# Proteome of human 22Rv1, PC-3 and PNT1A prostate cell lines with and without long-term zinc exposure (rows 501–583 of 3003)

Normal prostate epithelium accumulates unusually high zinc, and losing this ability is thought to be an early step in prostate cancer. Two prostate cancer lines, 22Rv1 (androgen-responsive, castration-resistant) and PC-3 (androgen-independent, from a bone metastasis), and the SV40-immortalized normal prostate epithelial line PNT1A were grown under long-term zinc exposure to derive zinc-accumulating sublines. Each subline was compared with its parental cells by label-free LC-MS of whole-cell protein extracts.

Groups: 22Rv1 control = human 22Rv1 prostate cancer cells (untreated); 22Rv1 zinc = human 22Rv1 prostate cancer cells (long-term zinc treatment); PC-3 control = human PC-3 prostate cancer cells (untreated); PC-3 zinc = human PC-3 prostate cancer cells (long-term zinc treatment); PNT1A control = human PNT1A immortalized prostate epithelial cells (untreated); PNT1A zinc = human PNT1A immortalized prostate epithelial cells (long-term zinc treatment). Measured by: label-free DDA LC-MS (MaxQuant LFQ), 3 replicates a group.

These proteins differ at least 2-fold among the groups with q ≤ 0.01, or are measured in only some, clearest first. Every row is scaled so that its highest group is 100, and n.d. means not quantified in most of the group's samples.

NMT1 (Glycylpeptide N-tetradecanoyltransferase 1): 22Rv1 control = 25, 22Rv1 zinc = 27, PC-3 control = 100, PC-3 zinc = 65, PNT1A control = 69, PNT1A zinc = 73; MVP (Major vault protein): 22Rv1 control = 48, 22Rv1 zinc = 100, PC-3 control = 20, PC-3 zinc = 17, PNT1A control = 74, PNT1A zinc = 80; P4HA1 (Prolyl 4-hydroxylase subunit alpha-1): 22Rv1 control = 25, 22Rv1 zinc = 21, PC-3 control = 100, PC-3 zinc = 91, PNT1A control = 18, PNT1A zinc = 57; APRT (Adenine phosphoribosyltransferase): 22Rv1 control = 90, 22Rv1 zinc = 100, PC-3 control = 91, PC-3 zinc = 86, PNT1A control = 26, PNT1A zinc = 40; NUCKS1 (Nuclear ubiquitous casein and cyclin-dependent kinase substrate 1): 22Rv1 control = 100, 22Rv1 zinc = 99, PC-3 control = 20, PC-3 zinc = 40, PNT1A control = 71, PNT1A zinc = 43; INF2 (Inverted formin-2): 22Rv1 control = 10, 22Rv1 zinc = 15, PC-3 control = 74, PC-3 zinc = 61, PNT1A control = 91, PNT1A zinc = 100; FLNB (Filamin-B): 22Rv1 control = 31, 22Rv1 zinc = 17, PC-3 control = 100, PC-3 zinc = 86, PNT1A control = 22, PNT1A zinc = 28; TCP11L1 (T-complex protein 11-like protein 1): 22Rv1 control = 14, 22Rv1 zinc = 11, PC-3 control = 40, PC-3 zinc = 100, PNT1A control = 22, PNT1A zinc = 15; SLC25A24 (Mitochondrial adenyl nucleotide antiporter SLC25A24): 22Rv1 control = 24, 22Rv1 zinc = 25, PC-3 control = 63, PC-3 zinc = 67, PNT1A control = 100, PNT1A zinc = 100; TXNRD2 (Thioredoxin reductase 2, mitochondrial): 22Rv1 control = 100, 22Rv1 zinc = 72, PC-3 control = 19, PC-3 zinc = 15, PNT1A control = 20, PNT1A zinc = 23; GRHPR (Glyoxylate reductase/hydroxypyruvate reductase): 22Rv1 control = 88, 22Rv1 zinc = 100, PC-3 control = 32, PC-3 zinc = 25, PNT1A control = 26, PNT1A zinc = 44; PPME1 (Protein phosphatase methylesterase 1): 22Rv1 control = 22, 22Rv1 zinc = 22, PC-3 control = 33, PC-3 zinc = 34, PNT1A control = 41, PNT1A zinc = 100; ZNF503 (Zinc finger protein 503): 22Rv1 control = 100, 22Rv1 zinc = 64, PC-3 control = 36, PC-3 zinc = 12, PNT1A control = 13, PNT1A zinc = 17; MCM2 (DNA replication licensing factor MCM2): 22Rv1 control = 33, 22Rv1 zinc = 30, PC-3 control = 20, PC-3 zinc = 29, PNT1A control = 100, PNT1A zinc = 73; EMC3 (ER membrane protein complex subunit 3): 22Rv1 control = 11, 22Rv1 zinc = 12, PC-3 control = 100, PC-3 zinc = 84, PNT1A control = 30, PNT1A zinc = 34; STUB1 (E3 ubiquitin-protein ligase CHIP): 22Rv1 control = 89, 22Rv1 zinc = 100, PC-3 control = 21, PC-3 zinc = 23, PNT1A control = 63, PNT1A zinc = 71; MCM3 (DNA replication licensing factor MCM3): 22Rv1 control = 34, 22Rv1 zinc = 27, PC-3 control = 20, PC-3 zinc = 29, PNT1A control = 100, PNT1A zinc = 74; UNG (Uracil-DNA glycosylase): 22Rv1 control = 100, 22Rv1 zinc = 52, PC-3 control = 17, PC-3 zinc = 13, PNT1A control = 75, PNT1A zinc = 50; CDH2 (Cadherin-2): 22Rv1 control = 4, 22Rv1 zinc = n.d., PC-3 control = 38, PC-3 zinc = 11, PNT1A control = 100, PNT1A zinc = 40; DDT/DDTL (D-dopachrome decarboxylase): 22Rv1 control = 99, 22Rv1 zinc = 100, PC-3 control = 33, PC-3 zinc = 22, PNT1A control = 36, PNT1A zinc = 45; TMEM128 (Transmembrane protein 128): 22Rv1 control = 5, 22Rv1 zinc = 11, PC-3 control = n.d., PC-3 zinc = n.d., PNT1A control = 100, PNT1A zinc = 97; NDC80 (Kinetochore protein NDC80 homolog): 22Rv1 control = 9, 22Rv1 zinc = 9, PC-3 control = 12, PC-3 zinc = 3, PNT1A control = 36, PNT1A zinc = 100.
PHLDA2 (Pleckstrin homology-like domain family A member 2): 22Rv1 control = 100, 22Rv1 zinc = 5, PC-3 control = 13, PC-3 zinc = 9, PNT1A control = n.d., PNT1A zinc = 6; RRAS (Ras-related protein R-Ras): 22Rv1 control = 13, 22Rv1 zinc = 21, PC-3 control = 100, PC-3 zinc = 58, PNT1A control = 59, PNT1A zinc = 67; NIN (Ninein): 22Rv1 control = 3, 22Rv1 zinc = 11, PC-3 control = 84, PC-3 zinc = 100, PNT1A control = 98, PNT1A zinc = 71; ERAP1 (Endoplasmic reticulum aminopeptidase 1): 22Rv1 control = 14, 22Rv1 zinc = 18, PC-3 control = 24, PC-3 zinc = 43, PNT1A control = 100, PNT1A zinc = 52; PDE6D (Retinal rod rhodopsin-sensitive cGMP 3',5'-cyclic phosphodiesterase subunit delta): 22Rv1 control = 26, 22Rv1 zinc = 25, PC-3 control = 24, PC-3 zinc = 21, PNT1A control = 72, PNT1A zinc = 100; ERLIN1 (Erlin-1): 22Rv1 control = 32, 22Rv1 zinc = 44, PC-3 control = 18, PC-3 zinc = 25, PNT1A control = 100, PNT1A zinc = 84; DTYMK (Thymidylate kinase): 22Rv1 control = 29, 22Rv1 zinc = 22, PC-3 control = 42, PC-3 zinc = 41, PNT1A control = 87, PNT1A zinc = 100; NRBF2 (Nuclear receptor-binding factor 2): 22Rv1 control = n.d., 22Rv1 zinc = 6, PC-3 control = 25, PC-3 zinc = 100, PNT1A control = n.d., PNT1A zinc = 10; IPO7 (Importin-7): 22Rv1 control = 33, 22Rv1 zinc = 36, PC-3 control = 100, PC-3 zinc = 85, PNT1A control = 22, PNT1A zinc = 32; AFDN (Afadin): 22Rv1 control = 70, 22Rv1 zinc = 66, PC-3 control = 13, PC-3 zinc = 81, PNT1A control = 80, PNT1A zinc = 100; RPRD1A (Regulation of nuclear pre-mRNA domain-containing protein 1A): 22Rv1 control = 100, 22Rv1 zinc = 54, PC-3 control = 24, PC-3 zinc = 15, PNT1A control = 19, PNT1A zinc = 14; TMT1A (Thiol S-methyltransferase TMT1A): 22Rv1 control = 100, 22Rv1 zinc = 82, PC-3 control = n.d., PC-3 zinc = n.d., PNT1A control = 15, PNT1A zinc = n.d.; SLC25A22 (Mitochondrial glutamate carrier 1): 22Rv1 control = 99, 22Rv1 zinc = 100, PC-3 control = 80, PC-3 zinc = 67, PNT1A control = 22, PNT1A zinc = 25; NASP (Nuclear autoantigenic sperm protein): 22Rv1 control = 65, 22Rv1 zinc = 49, PC-3 control = 28, PC-3 zinc = 20, PNT1A control = 89, PNT1A zinc = 100; PPP1R14B (Protein phosphatase 1 regulatory subunit 14B): 22Rv1 control = 100, 22Rv1 zinc = 74, PC-3 control = 79, PC-3 zinc = 47, PNT1A control = 18, PNT1A zinc = 16; SH3KBP1 (SH3 domain-containing kinase-binding protein 1): 22Rv1 control = n.d., 22Rv1 zinc = n.d., PC-3 control = 100, PC-3 zinc = 48, PNT1A control = 7, PNT1A zinc = 12; FARSB (Phenylalanine--tRNA ligase beta subunit): 22Rv1 control = 81, 22Rv1 zinc = 87, PC-3 control = 85, PC-3 zinc = 100, PNT1A control = 25, PNT1A zinc = 39; SAMD9 (Sterile alpha motif domain-containing protein 9): 22Rv1 control = 8, 22Rv1 zinc = n.d., PC-3 control = 24, PC-3 zinc = 100, PNT1A control = 70, PNT1A zinc = 38; HMGA2 (High mobility group protein HMGI-C): 22Rv1 control = n.d., 22Rv1 zinc = n.d., PC-3 control = 71, PC-3 zinc = 100, PNT1A control = n.d., PNT1A zinc = 9; SSNA1 (Microtubule nucleation factor SSNA1): 22Rv1 control = 43, 22Rv1 zinc = 54, PC-3 control = 11, PC-3 zinc = 17, PNT1A control = 100, PNT1A zinc = 33; RAB2A (Ras-related protein Rab-2A): 22Rv1 control = 71, 22Rv1 zinc = 100, PC-3 control = 33, PC-3 zinc = 25, PNT1A control = 45, PNT1A zinc = 43; NSD3 (Histone-lysine N-methyltransferase NSD3): 22Rv1 control = 75, 22Rv1 zinc = 43, PC-3 control = 25, PC-3 zinc = 8, PNT1A control = 100, PNT1A zinc = 61.
SLC25A1 (Tricarboxylate transport protein, mitochondrial): 22Rv1 control = 93, 22Rv1 zinc = 100, PC-3 control = 24, PC-3 zinc = 19, PNT1A control = 38, PNT1A zinc = 47; ABCB6 (ATP-binding cassette sub-family B member 6): 22Rv1 control = 63, 22Rv1 zinc = 100, PC-3 control = 6, PC-3 zinc = n.d., PNT1A control = n.d., PNT1A zinc = n.d.; PODXL (Podocalyxin): 22Rv1 control = 9, 22Rv1 zinc = 8, PC-3 control = 100, PC-3 zinc = 17, PNT1A control = 14, PNT1A zinc = 11; SARG (Specifically androgen-regulated gene protein): 22Rv1 control = 100, 22Rv1 zinc = 41, PC-3 control = 12, PC-3 zinc = 18, PNT1A control = n.d., PNT1A zinc = n.d.; PPL (Periplakin): 22Rv1 control = 5, 22Rv1 zinc = n.d., PC-3 control = 66, PC-3 zinc = 71, PNT1A control = 100, PNT1A zinc = 10; PAICS (Bifunctional phosphoribosylaminoimidazole carboxylase/phosphoribosylaminoimidazole succinocarboxamide synthetase): 22Rv1 control = 63, 22Rv1 zinc = 63, PC-3 control = 100, PC-3 zinc = 79, PNT1A control = 35, PNT1A zinc = 24; CDK4 (Cyclin-dependent kinase 4): 22Rv1 control = 59, 22Rv1 zinc = 35, PC-3 control = 32, PC-3 zinc = 18, PNT1A control = 100, PNT1A zinc = 78; NMT2 (Glycylpeptide N-tetradecanoyltransferase 2): 22Rv1 control = 10, 22Rv1 zinc = 14, PC-3 control = 24, PC-3 zinc = 22, PNT1A control = 62, PNT1A zinc = 100; MCM4 (DNA replication licensing factor MCM4): 22Rv1 control = 35, 22Rv1 zinc = 31, PC-3 control = 20, PC-3 zinc = 30, PNT1A control = 100, PNT1A zinc = 71; CKMT1A (Creatine kinase U-type, mitochondrial): 22Rv1 control = 100, 22Rv1 zinc = 88, PC-3 control = 4, PC-3 zinc = 18, PNT1A control = 6, PNT1A zinc = 6; SH3GLB2 (Endophilin-B2): 22Rv1 control = 30, 22Rv1 zinc = 25, PC-3 control = 29, PC-3 zinc = 22, PNT1A control = 100, PNT1A zinc = 92; TGFB2 (Transforming growth factor beta-2 proprotein): 22Rv1 control = n.d., 22Rv1 zinc = n.d., PC-3 control = 17, PC-3 zinc = 100, PNT1A control = 7, PNT1A zinc = 12; GMPPA (Mannose-1-phosphate guanylyltransferase regulatory subunit alpha): 22Rv1 control = 51, 22Rv1 zinc = 50, PC-3 control = 100, PC-3 zinc = 99, PNT1A control = 22, PNT1A zinc = 27; TARS1 (Threonine--tRNA ligase 1, cytoplasmic): 22Rv1 control = 23, 22Rv1 zinc = 34, PC-3 control = 100, PC-3 zinc = 96, PNT1A control = 61, PNT1A zinc = 54; PMVK (Phosphomevalonate kinase): 22Rv1 control = 74, 22Rv1 zinc = 100, PC-3 control = 38, PC-3 zinc = 35, PNT1A control = 10, PNT1A zinc = 13; UBLCP1 (Ubiquitin-like domain-containing CTD phosphatase 1): 22Rv1 control = 28, 22Rv1 zinc = 25, PC-3 control = 34, PC-3 zinc = 35, PNT1A control = 76, PNT1A zinc = 100; ERMP1 (Endoplasmic reticulum metallopeptidase 1): 22Rv1 control = 73, 22Rv1 zinc = 100, PC-3 control = 21, PC-3 zinc = 64, PNT1A control = 13, PNT1A zinc = 8; AK4 (Adenylate kinase 4, mitochondrial): 22Rv1 control = 58, 22Rv1 zinc = 50, PC-3 control = 52, PC-3 zinc = 100, PNT1A control = 14, PNT1A zinc = 45; NUDT19 (Acyl-coenzyme A diphosphatase NUDT19): 22Rv1 control = 71, 22Rv1 zinc = 100, PC-3 control = 7, PC-3 zinc = 17, PNT1A control = 29, PNT1A zinc = 42; DNPEP (Aspartyl aminopeptidase): 22Rv1 control = 24, 22Rv1 zinc = 26, PC-3 control = 64, PC-3 zinc = 100, PNT1A control = 44, PNT1A zinc = 45; MCM5 (DNA replication licensing factor MCM5): 22Rv1 control = 32, 22Rv1 zinc = 29, PC-3 control = 21, PC-3 zinc = 26, PNT1A control = 100, PNT1A zinc = 73; POLA1 (DNA polymerase alpha catalytic subunit): 22Rv1 control = 18, 22Rv1 zinc = 14, PC-3 control = 8, PC-3 zinc = 30, PNT1A control = 96, PNT1A zinc = 100.
SORD (Sorbitol dehydrogenase): 22Rv1 control = 100, 22Rv1 zinc = 65, PC-3 control = 70, PC-3 zinc = 59, PNT1A control = 24, PNT1A zinc = 28; GALNT3 (Polypeptide N-acetylgalactosaminyltransferase 3): 22Rv1 control = 6, 22Rv1 zinc = 11, PC-3 control = 6, PC-3 zinc = 100, PNT1A control = n.d., PNT1A zinc = n.d.; TTC28 (Tetratricopeptide repeat protein 28): 22Rv1 control = 16, 22Rv1 zinc = 7, PC-3 control = 11, PC-3 zinc = 9, PNT1A control = 100, PNT1A zinc = 24; ATG7 (Ubiquitin-like modifier-activating enzyme ATG7): 22Rv1 control = 43, 22Rv1 zinc = 51, PC-3 control = 100, PC-3 zinc = 98, PNT1A control = 11, PNT1A zinc = 30; RRBP1 (Ribosome-binding protein 1): 22Rv1 control = 36, 22Rv1 zinc = 27, PC-3 control = 92, PC-3 zinc = 100, PNT1A control = 71, PNT1A zinc = 76; CD2AP (CD2-associated protein): 22Rv1 control = 95, 22Rv1 zinc = 100, PC-3 control = 29, PC-3 zinc = 46, PNT1A control = 52, PNT1A zinc = 45; PTBP3 (Polypyrimidine tract-binding protein 3): 22Rv1 control = 58, 22Rv1 zinc = 71, PC-3 control = 21, PC-3 zinc = 38, PNT1A control = 100, PNT1A zinc = 78; DDX21 (Nucleolar RNA helicase 2): 22Rv1 control = 45, 22Rv1 zinc = 56, PC-3 control = 69, PC-3 zinc = 100, PNT1A control = 22, PNT1A zinc = 37; PPP2R5A (Serine/threonine-protein phosphatase 2A 56 kDa regulatory subunit alpha isoform): 22Rv1 control = 52, 22Rv1 zinc = 100, PC-3 control = 28, PC-3 zinc = 17, PNT1A control = 8, PNT1A zinc = 24; AACS (Acetoacetyl-CoA synthetase): 22Rv1 control = 100, 22Rv1 zinc = 79, PC-3 control = 14, PC-3 zinc = 40, PNT1A control = 44, PNT1A zinc = 43; ABCF1 (ATP-binding cassette sub-family F member 1): 22Rv1 control = 29, 22Rv1 zinc = 31, PC-3 control = 77, PC-3 zinc = 80, PNT1A control = 100, PNT1A zinc = 88; PDXK (Pyridoxal kinase): 22Rv1 control = 24, 22Rv1 zinc = 31, PC-3 control = 69, PC-3 zinc = 100, PNT1A control = 73, PNT1A zinc = 40; ABHD14B (Putative protein-lysine deacylase ABHD14B): 22Rv1 control = 93, 22Rv1 zinc = 97, PC-3 control = 100, PC-3 zinc = 89, PNT1A control = 10, PNT1A zinc = 11; SAMD4A (Protein Smaug homolog 1): 22Rv1 control = n.d., 22Rv1 zinc = 11, PC-3 control = n.d., PC-3 zinc = 100, PNT1A control = 38, PNT1A zinc = 39; C11orf68 (UPF0696 protein C11orf68): 22Rv1 control = 20, 22Rv1 zinc = 13, PC-3 control = 100, PC-3 zinc = 40, PNT1A control = 13, PNT1A zinc = 11; MACF1 (Microtubule-actin cross-linking factor 1, isoforms 1/2/3/4/5): 22Rv1 control = 25, 22Rv1 zinc = 31, PC-3 control = 64, PC-3 zinc = 37, PNT1A control = 49, PNT1A zinc = 100; CALD1 (Caldesmon): 22Rv1 control = 40, 22Rv1 zinc = 22, PC-3 control = 21, PC-3 zinc = 53, PNT1A control = 87, PNT1A zinc = 100.